Title: Proteome of rat precision-cut liver slices cultured 24 h with collagenase, benzonase or both

Precision-cut liver slices keep the liver's tissue architecture and cell types and can be cultured ex vivo for a few days. Here slices from Wistar rat livers were cultured for 24 h without enzyme or with collagenase (2 mg/mL), the nonspecific DNA/RNA nuclease benzonase (50 U/mL), or both. These enzymes are used to help release extracellular vesicles from the tissue, and the whole slices were analysed afterwards. Collagenase breaks down extracellular collagen, and benzonase degrades extracellular DNA and RNA.

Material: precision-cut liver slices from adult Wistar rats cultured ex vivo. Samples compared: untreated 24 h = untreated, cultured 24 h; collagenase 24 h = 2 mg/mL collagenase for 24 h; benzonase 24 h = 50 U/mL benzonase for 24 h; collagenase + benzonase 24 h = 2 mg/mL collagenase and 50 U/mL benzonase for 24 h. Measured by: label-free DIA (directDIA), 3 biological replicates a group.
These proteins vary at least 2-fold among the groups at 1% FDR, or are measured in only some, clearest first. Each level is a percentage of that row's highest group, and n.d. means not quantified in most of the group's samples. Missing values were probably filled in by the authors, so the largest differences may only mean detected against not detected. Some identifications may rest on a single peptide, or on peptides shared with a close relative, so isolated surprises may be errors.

Tinagl1: untreated 24 h = 100, collagenase 24 h = 18, benzonase 24 h = 86, collagenase + benzonase 24 h = 19
Fga: untreated 24 h = 100, collagenase 24 h = 26, benzonase 24 h = 54, collagenase + benzonase 24 h = 25
Fgb: untreated 24 h = 100, collagenase 24 h = 24, benzonase 24 h = 60, collagenase + benzonase 24 h = 24
Col1a2: untreated 24 h = 100, collagenase 24 h = 20, benzonase 24 h = 62, collagenase + benzonase 24 h = 21
Fn1: untreated 24 h = 100, collagenase 24 h = 30, benzonase 24 h = 92, collagenase + benzonase 24 h = 33
Clu: untreated 24 h = 100, collagenase 24 h = 35, benzonase 24 h = 85, collagenase + benzonase 24 h = 39
Fgg: untreated 24 h = 100, collagenase 24 h = 38, benzonase 24 h = 63, collagenase + benzonase 24 h = 36
Fgl1: untreated 24 h = 94, collagenase 24 h = 31, benzonase 24 h = 100, collagenase + benzonase 24 h = 29
Col1a1: untreated 24 h = 100, collagenase 24 h = 28, benzonase 24 h = 88, collagenase + benzonase 24 h = 28
Khsrp: untreated 24 h = 100, collagenase 24 h = 54, benzonase 24 h = 89, collagenase + benzonase 24 h = 45
Spp2: untreated 24 h = 73, collagenase 24 h = 28, benzonase 24 h = 100, collagenase + benzonase 24 h = 40
Rbmxl1/Rbmxrtl: untreated 24 h = 100, collagenase 24 h = 48, benzonase 24 h = 97, collagenase + benzonase 24 h = 40
Dpyd: untreated 24 h = 23, collagenase 24 h = 100, benzonase 24 h = 35, collagenase + benzonase 24 h = 84
Bgn: untreated 24 h = 100, collagenase 24 h = 32, benzonase 24 h = 80, collagenase + benzonase 24 h = 34
Apoa5: untreated 24 h = 100, collagenase 24 h = 35, benzonase 24 h = 65, collagenase + benzonase 24 h = 40
Matr3: untreated 24 h = 100, collagenase 24 h = 47, benzonase 24 h = 82, collagenase + benzonase 24 h = 45
Htra1: untreated 24 h = 100, collagenase 24 h = 40, benzonase 24 h = 93, collagenase + benzonase 24 h = 41
Rps19: untreated 24 h = 100, collagenase 24 h = 54, benzonase 24 h = 90, collagenase + benzonase 24 h = 44
Hmox2: untreated 24 h = 100, collagenase 24 h = 59, benzonase 24 h = 91, collagenase + benzonase 24 h = 39
Stx18: untreated 24 h = 80, collagenase 24 h = 51, benzonase 24 h = 100, collagenase + benzonase 24 h = 36
Hspb8: untreated 24 h = 100, collagenase 24 h = 46, benzonase 24 h = 80, collagenase + benzonase 24 h = 48
C9: untreated 24 h = 100, collagenase 24 h = 56, benzonase 24 h = 60, collagenase + benzonase 24 h = 48
Srsf5: untreated 24 h = 93, collagenase 24 h = 46, benzonase 24 h = 100, collagenase + benzonase 24 h = 52
Rusf1: untreated 24 h = 81, collagenase 24 h = 68, benzonase 24 h = 100, collagenase + benzonase 24 h = 48
Ugt1a2: untreated 24 h = 100, collagenase 24 h = 88, benzonase 24 h = 49, collagenase + benzonase 24 h = 55

Type I collagen chains, fibronectin, biglycan, tubulointerstitial nephritis antigen-like protein and the three fibrinogen chains are at roughly 20–40% of their untreated level in both collagenase-containing conditions, while benzonase alone leaves most of them nearer control. This fits collagen breakdown, but the commercial collagenase is not a pure enzyme, so the loss of other secreted proteins may partly reflect contaminating proteases. Dihydropyrimidine dehydrogenase peaks with collagenase, whereas fibrinogen-like protein 1 peaks with benzonase and secreted phosphoprotein 24 with the combination.